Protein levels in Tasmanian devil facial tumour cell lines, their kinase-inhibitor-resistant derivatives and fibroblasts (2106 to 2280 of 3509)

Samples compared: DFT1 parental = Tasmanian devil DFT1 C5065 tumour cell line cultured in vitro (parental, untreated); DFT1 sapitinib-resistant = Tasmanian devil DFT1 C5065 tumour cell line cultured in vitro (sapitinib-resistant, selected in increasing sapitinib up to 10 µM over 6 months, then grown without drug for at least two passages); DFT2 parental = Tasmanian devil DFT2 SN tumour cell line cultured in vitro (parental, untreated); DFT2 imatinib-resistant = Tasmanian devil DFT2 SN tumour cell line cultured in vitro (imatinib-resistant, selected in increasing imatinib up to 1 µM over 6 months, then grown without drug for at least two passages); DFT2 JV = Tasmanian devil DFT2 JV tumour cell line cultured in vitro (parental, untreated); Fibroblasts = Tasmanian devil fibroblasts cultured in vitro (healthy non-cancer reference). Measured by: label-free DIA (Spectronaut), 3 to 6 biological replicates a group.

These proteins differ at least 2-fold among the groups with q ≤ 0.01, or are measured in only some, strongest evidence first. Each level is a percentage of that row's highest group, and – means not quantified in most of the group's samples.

gene	protein id	description	DFT1 parental	DFT1 sapitinib-resistant	DFT2 parental	DFT2 imatinib-resistant	DFT2 JV	Fibroblasts
SDR16C5	G3W6I7	Short chain dehydrogenase/reductase family 16C member 5	100	39	–	–	–	37
YJU2	G3W9R5	Splicing factor YJU2	53	53	100	84	79	43
DENND5B	G3VMQ3	DENN domain containing 5B	40	28	100	66	88	88
MTCH1	G3WMB7	Mitochondrial carrier 1	100	84	38	38	52	61
UBE2H	A0A7N4NKF0	Ubiquitin conjugating enzyme E2 H	40	56	100	81	88	82
DDX10	A0A7N4P597	ATP-dependent RNA helicase	100	74	43	59	41	53
UBA6	G3W225	Ubiquitin like modifier activating enzyme 6	94	92	60	48	52	100
LOC100934407	G3VM36	NADP-retinol dehydrogenase	20	–	35	39	44	100
AARS	G3VZ78	Alanine--tRNA ligase	48	49	91	100	93	58
ATP5PF	G3WBY3	ATP synthase-coupling factor 6, mitochondrial	100	91	43	16	41	44
DCPS	G3VH86	m7GpppX diphosphatase	100	88	74	79	68	37
CCDC102A	A0A7N4PCS6	Myosin tail domain-containing protein	55	66	34	39	29	100
ME2	A0A7N4UY22	Malic enzyme 2	100	97	49	44	49	60
CDAN1	A0A7N4V6S2	Codanin 1	34	44	88	84	100	97
AKT1	G3W4L9	RAC-alpha serine/threonine-protein kinase	39	34	59	46	63	100
ASL	A0A7N4P5K8	Argininosuccinate lyase	68	100	24	26	27	44
MDP1	A0A7N4V2W1	Magnesium dependent phosphatase 1	100	91	41	27	46	–
ATP6AP2	G3VTN1	Renin receptor	99	100	43	54	38	57
SEPSECS	G3VY14	O-phosphoseryl-tRNA(Sec) selenium transferase	84	100	43	36	39	57
MBNL1	G3X1Y1	Muscleblind like splicing regulator 1	47	47	66	59	64	100
MTFMT	G3WG02	Methionyl-tRNA formyltransferase, mitochondrial	77	66	38	47	43	100
PTP4A3	A0A7N4NGG7	Protein tyrosine phosphatase 4A3	–	24	100	81	69	51
KYAT1	G3X3N3	Kynurenine aminotransferase 1	76	100	50	49	51	40
HNRNPLL	A0A7N4V281	Heterogeneous nuclear ribonucleoprotein L like	44	49	91	73	100	82
DNM1L	G3VK25	Dynamin 1 like	83	100	72	63	65	48
LOC100928003	A0A7N4NI08	Thioredoxin domain-containing protein	81	90	45	44	39	100
ANKS1A	G3VV68	Ankyrin repeat and sterile alpha motif domain containing 1A	100	79	61	59	71	38
CLPTM1L	A0A7N4NPP1	CLPTM1 like	45	46	48	86	58	100
SEPTIN11	G3VV43	Septin	39	40	61	46	57	100
BAIAP2	G3VMG4	Brain-specific angiogenesis inhibitor 1-associated protein 2	100	64	36	49	58	52
APTX	A0A7N4P042	Aprataxin	47	52	100	85	93	41
MET	G3WTF3	receptor protein-tyrosine kinase	36	55	53	95	62	100
PGM2L1	G3WDM8	Phosphoglucomutase 2 like 1	92	100	44	40	67	41
RNF217	A0A7N4PGY5	Ring finger protein 217	36	46	100	94	78	37
RINT1	G3W4T7	RAD50 interactor 1	96	100	51	44	60	100
CARNS1	A0A7N4NQE0	Uncharacterized protein	26	50	100	22	89	–
FECH	G3X087	Ferrochelatase	31	38	74	50	100	39
DMAC2L	A0A7N4PZJ9	Distal membrane arm assembly component 2 like	100	90	50	49	52	37
PPP1R11	A0A7N4PZ39	E3 ubiquitin-protein ligase PPP1R11	45	100	50	42	35	68
ITGB8	G3VCR6	Integrin beta	74	100	100	90	89	24
NDUFV1	A0A7N4PMS2	NADH dehydrogenase [ubiquinone] flavoprotein 1, mitochondrial	46	58	100	87	88	81
EXOSC2	G3WU02	Ribosomal RNA-processing protein 4	52	49	93	100	81	55
QPCTL	A0A7N4PC76	glutaminyl-peptide cyclotransferase	63	46	34	40	41	100
DALRD3	A0A7N4PP86	DALR anticodon binding domain containing 3	75	100	29	37	38	73
MELK	G3W9C9	Maternal embryonic leucine zipper kinase	26	28	86	100	99	67
PAM	A0A7N4NQG2	Peptidylglycine alpha-amidating monooxygenase	74	75	36	55	45	100
PEX5	A0A7N4NXL0	Peroxisomal targeting signal 1 receptor	100	99	67	69	58	44
LOC100927091	A0A7N4PRC6	glutathione transferase	16	20	100	54	61	25
USP28	A0A7N4PTR6	Ubiquitin specific peptidase 28	73	76	97	100	98	40
TMEM229A	A0A7N4PUZ3	Transmembrane protein 229A	92	100	–	–	–	15
GALK1	G3WZY5	Galactokinase 1	100	93	50	90	46	96
TTC19	G3WCG4	Tetratricopeptide repeat domain 19	74	100	53	47	48	63
PGM2	G3VSW5	Phosphoglucomutase 2	67	80	45	43	38	100
FAIM	A0A7N4PAW5	Fas apoptotic inhibitory molecule	100	88	46	46	45	34
PGM1	A0A7N4NKW5	phosphoglucomutase (alpha-D-glucose-1,6-bisphosphate-dependent)	88	88	33	34	43	100
MTAP	G3VJ27	S-methyl-5'-thioadenosine phosphorylase	55	68	74	73	31	100
DHRS7	A0A7N4NVW2	Dehydrogenase/reductase 7	41	46	42	39	53	100
MICU1	A0A7N4NPL3	Mitochondrial calcium uptake 1	37	41	75	42	100	97
DNMBP	G3WCV2	Dynamin-binding protein	84	100	38	40	76	33
BRD8	A0A7N4PJ09	Bromodomain containing 8	100	65	66	74	56	38
CCDC127	A0A7N4V2M8	Coiled-coil domain containing 127	98	100	48	42	57	46
TM9SF2	G3W7A9	Transmembrane 9 superfamily member	40	45	69	65	57	100
RIMOC1	A0A7N4P5Y9	RAB7A interacting MON1-CCZ1 complex subunit 1	87	100	69	64	61	38
IMPDH2	A0A7N4NVP0	Inosine-5'-monophosphate dehydrogenase	44	47	87	95	100	79
MRS2	G3VZC8	Magnesium transporter	100	92	42	50	47	51
P4HA2	A0A7N4V5V1	procollagen-proline 4-dioxygenase	37	33	41	55	66	100
POLI	G3VNC1	DNA polymerase iota	100	77	56	57	52	27
PAK1	G3VVJ3	non-specific serine/threonine protein kinase	40	41	73	77	72	100
MEF2C	A0A7N4V3Y6	Myocyte enhancer factor 2C	33	39	53	100	65	–
TMED10	A0A7N4PJQ6	Transmembrane p24 trafficking protein 10	54	52	46	59	45	100
TDRD3	G3WF21	Tudor domain-containing protein 3	48	53	100	91	87	78
ALDH5A1	G3VUT5	Succinate-semialdehyde dehydrogenase	100	63	40	68	44	32
GNA11	G3VV35	G protein subunit alpha 11	49	46	53	46	58	100
ADD3	G3WTH2	Adducin 3	64	50	100	83	96	32
TMEM43	A0A7N4UXK2	Transmembrane protein 43	49	48	48	45	60	100
NUDCD1	A0A7N4PET1	NudC domain-containing protein 1	100	91	46	53	43	71
EEF1G	G3VJU6	Elongation factor 1-gamma	48	52	99	97	100	97
PPP4R3A	A0A7N4UXV1	Serine/threonine-protein phosphatase 4 regulatory subunit 3-like central domain-containing protein	100	94	84	83	82	50
BLTP3B	A0A7N4P2H2	UHRF1 binding protein 1 like	89	100	44	47	45	98
LOC100935099	G3VJD7	N-acetyltransferase domain-containing protein	–	44	–	–	15	100
BCAT2	G3VRI2	Branched-chain-amino-acid aminotransferase	–	33	20	14	–	100
STX17	A0A7N4UY37	Syntaxin 17	44	43	75	100	83	54
MDFIC	G3X3J8	MyoD family inhibitor domain containing	37	50	54	100	46	48
ANKRD52	G3VE85	Ankyrin repeat domain 52	71	100	41	42	35	33
PARVB	A0A7N4P885	Parvin beta	37	42	91	69	100	48
PLXNA4	G3WT00	Plexin A4	–	–	74	100	88	24
HUS1	G3W0W1	Checkpoint protein HUS1	73	70	60	37	65	100
CHORDC1	G3W7R8	Cysteine and histidine-rich domain-containing protein 1	61	61	63	100	56	41
ECT2	G3W8U5	Epithelial cell transforming 2	22	18	37	35	44	100
CPNE2	G3WLA0	Copine 2	39	52	30	–	39	100
ARHGEF40	A0A7N4P247	Rho guanine nucleotide exchange factor 40	44	56	100	83	75	78
DOP1A	G3WTC8	DOP1 leucine zipper like protein A	100	93	33	43	52	33
TMEM263	A0A7N4V1Y0	Transmembrane protein 263	70	45	58	39	30	100
MDH2	G3WJR3	Malate dehydrogenase	100	94	47	61	53	65
MRPL32	G3VST7	Mitochondrial ribosomal protein L32	40	38	81	100	89	55
ZNF609	G3VN76	Zinc finger protein 609	50	43	62	64	50	100
BORCS5	A0A7N4V5G1	BLOC-1-related complex subunit 5	76	100	56	35	66	41
AACS	A0A7N4PR53	Acetoacetyl-CoA synthetase	33	43	56	79	41	100
MIF4GD	G3X281	MIF4G domain containing	29	30	32	36	37	100
CALU	A0A7N4NLL9	Calumenin	59	52	43	47	40	100
ARPC5	A0A7N4NV92	Actin-related protein 2/3 complex subunit 5	46	44	59	48	69	100
NOP9	G3VUG2	NOP9 nucleolar protein	100	66	39	58	36	38
CASP8	G3VCE6	Caspase 8	33	38	91	100	70	57
PPT1	A0A7N4PAQ8	Palmitoyl-protein thioesterase 1	100	84	59	40	67	43
PARL	A0A7N4PV17	Peptidase S54 rhomboid domain-containing protein	98	100	50	48	59	49
FRS2	A0A7N4P3H5	Fibroblast growth factor receptor substrate 2	86	89	66	100	72	35
TMEM59	A0A7N4PG94	Transmembrane protein 59	57	51	27	100	30	50
CDC42EP4	G3WSC4	CDC42 effector protein 4	41	43	91	100	67	88
B4GALT1	A0A7N4NI01	Beta-1,4-galactosyltransferase	43	34	22	33	49	100
TRIM33	A0A7N4NUY0	RING-type E3 ubiquitin transferase	100	84	76	75	68	41
CHCHD3	A0A7N4NPG6	Coiled-coil-helix-coiled-coil-helix domain containing 3	100	88	47	49	46	61
RCN1	G3WX96	Reticulocalbin 1	96	77	56	40	72	100
CCNYL1	G3WJA7	Cyclin-like domain-containing protein	43	47	100	94	93	55
SMYD2	A0A7N4PX32	N-lysine methyltransferase SMYD2	52	57	33	38	35	100
C1GALT1C1	A0A7N4NR63	C1GALT1 specific chaperone 1	52	67	38	31	71	100
SH3BP5L	A0A7N4PIL3	SH3 domain-binding protein 5	100	90	33	37	44	79
LOC100915670	G3WL58	Transferrin-like domain-containing protein	62	100	20	33	36	30
FLCN	A0A7N4P0L6	Folliculin	88	100	59	62	59	43
CRAT	A0A7N4NK82	Carnitine O-acetyltransferase	100	90	62	47	57	70
PLOD3	G3VFK0	procollagen-lysine 5-dioxygenase	76	61	39	58	59	100
MTX2	A0A7N4PJE6	Metaxin 2	100	100	51	59	52	50
ANP32E	A0A7N4P6A3	Acidic leucine-rich nuclear phosphoprotein 32 family member	100	79	57	56	57	40
TMEM39A	A0A7N4PTK1	Transmembrane protein 39A	44	42	30	36	47	100
MFSD1	A0A7N4PP52	Major facilitator superfamily domain containing 1	86	100	43	37	60	95
MRPS21	A0A7N4PKJ8	Mitochondrial ribosomal protein S21	98	100	41	38	41	28
TMEM259	A0A7N4P3D7	Transmembrane protein 259	45	40	69	76	75	100
UBASH3B	G3VYF1	Ubiquitin associated and SH3 domain containing B	100	93	77	52	73	31
PLPP3	A0A7N4P2L1	Phospholipid phosphatase 3	30	28	60	65	100	48
NOL4L	A0A7N4V2I1	Nucleolar protein 4 like	100	74	40	42	54	–
TDG	A0A7N4P6J3	Thymine DNA glycosylase	95	100	83	97	93	47
LRP1	G3VZB4	LDL receptor related protein 1	43	66	93	96	100	89
OXNAD1	A0A7N4PY74	Oxidoreductase NAD binding domain containing 1	100	99	65	78	58	38
ELOB	A0A7N4PXD3	Ubiquitin-like domain-containing protein	46	55	69	61	74	100
ITGB1	A0A7N4PDH9	Integrin beta	46	41	75	78	100	74
IL13RA1	A0A7N4NPI6	Fibronectin type-III domain-containing protein	38	34	29	27	24	100
VTI1A	A0A7N4PWH2	Vesicle transport through interaction with t-SNAREs 1A	99	100	47	52	50	73
RFX5	A0A7N4NN35	Regulatory factor X5	46	42	49	34	42	100
CRTC1	G3W5A3	CREB regulated transcription coactivator 1	79	100	62	55	42	36
ZWILCH	A0A7N4PJ11	Protein zwilch	98	89	52	45	45	100
LOC100935244	G3VMK6	Golgi apparatus membrane protein TVP23 homolog	100	85	47	40	54	61
LYST	G3WJ47	Lysosomal trafficking regulator	59	60	100	70	79	38
DOCK1	G3WQT9	Dedicator of cytokinesis 1	100	90	65	67	51	45
SLC25A38	A0A7N4P704	Mitochondrial glycine transporter	45	75	21	24	35	100
BOLA3	G3W0I9	BolA family member 3	100	93	43	37	49	52
PPWD1	G3WEL8	Peptidylprolyl isomerase domain and WD repeat containing 1	100	92	65	75	74	45
CAVIN2	A0A7N4PWZ2	Caveolae associated protein 2	–	14	–	–	–	100
VPS50	A0A7N4V5Z7	VPS50 subunit of EARP/GARPII complex	83	100	57	50	63	73
GFUS	G3VXJ8	GDP-L-fucose synthase	100	85	73	83	71	42
RAI14	G3WD40	Retinoic acid induced 14	50	39	94	66	100	81
A0A7N4P5T2	A0A7N4P5T2	Ig-like domain-containing protein	27	38	100	25	51	61
SMAD2	A0A7N4PQE7	Mothers against decapentaplegic homolog	100	99	59	59	55	46
EVA1B	G3X0J8	Eva-1 homolog B	–	–	28	26	30	100
CDCA5	A0A7N4PVH9	Cell division cycle associated 5	34	27	77	82	100	40
XPNPEP1	A0A7N4NTX8	X-prolyl aminopeptidase 1	97	92	95	100	80	47
CDCA8	A0A7N4P603	Cell division cycle associated 8	50	38	88	100	94	50
ARHGEF18	A0A7N4NJ32	Rho guanine nucleotide exchange factor 18	42	42	49	59	47	100
SCRN2	G3VMJ1	Secernin 2	100	91	96	88	77	40
DDX50	G3VTN3	RNA helicase	100	99	43	53	39	91
DYNLL2	A0A7N4P697	Dynein light chain	70	81	41	29	48	100
CCDC186	A0A7N4V6E4	Coiled-coil domain containing 186	81	100	53	46	47	42
BOK	A0A7N4PWR0	BCL2 family apoptosis regulator BOK	–	–	20	16	32	100
BNIP3L	A0A7N4PFM9	BCL2 interacting protein 3 like	29	30	53	82	100	49
WDR44	G3W8M5	WD repeat-containing protein 44	86	91	58	43	68	100
SASH1	A0A7N4V327	SAM and SH3 domain containing 1	31	30	65	100	52	43
MYO19	G3VNT8	Myosin motor domain-containing protein	66	57	29	34	39	100
ANKRD13A	A0A7N4PQD9	Ankyrin repeat domain 13A	49	56	100	85	95	61
TBC1D8B	A0A7N4PYL6	Rab-GAP TBC domain-containing protein	52	100	20	21	32	–
A0A7N4P992	A0A7N4P992	Calponin-homology (CH) domain-containing protein	45	65	63	100	67	31
SUCLG1	G3VR96	Succinate--CoA ligase	100	95	61	59	62	49
ANKRD22	A0A7N4NTL5	Ankyrin repeat domain 22	–	–	21	27	30	100
WDTC1	A0A7N4PJ93	WD and tetratricopeptide repeats 1	81	100	65	49	44	46
COX2	G1FKC1	Cytochrome c oxidase subunit 2	38	41	100	78	79	77
IDI1	A0A7N4NKD8	isopentenyl-diphosphate Delta-isomerase	73	76	45	41	39	100
RAB23	G3VVY2	RAB23, member RAS oncogene family	39	50	89	94	100	65
COPB2	A0A7N4NVA7	Coatomer subunit beta'	50	54	66	64	60	100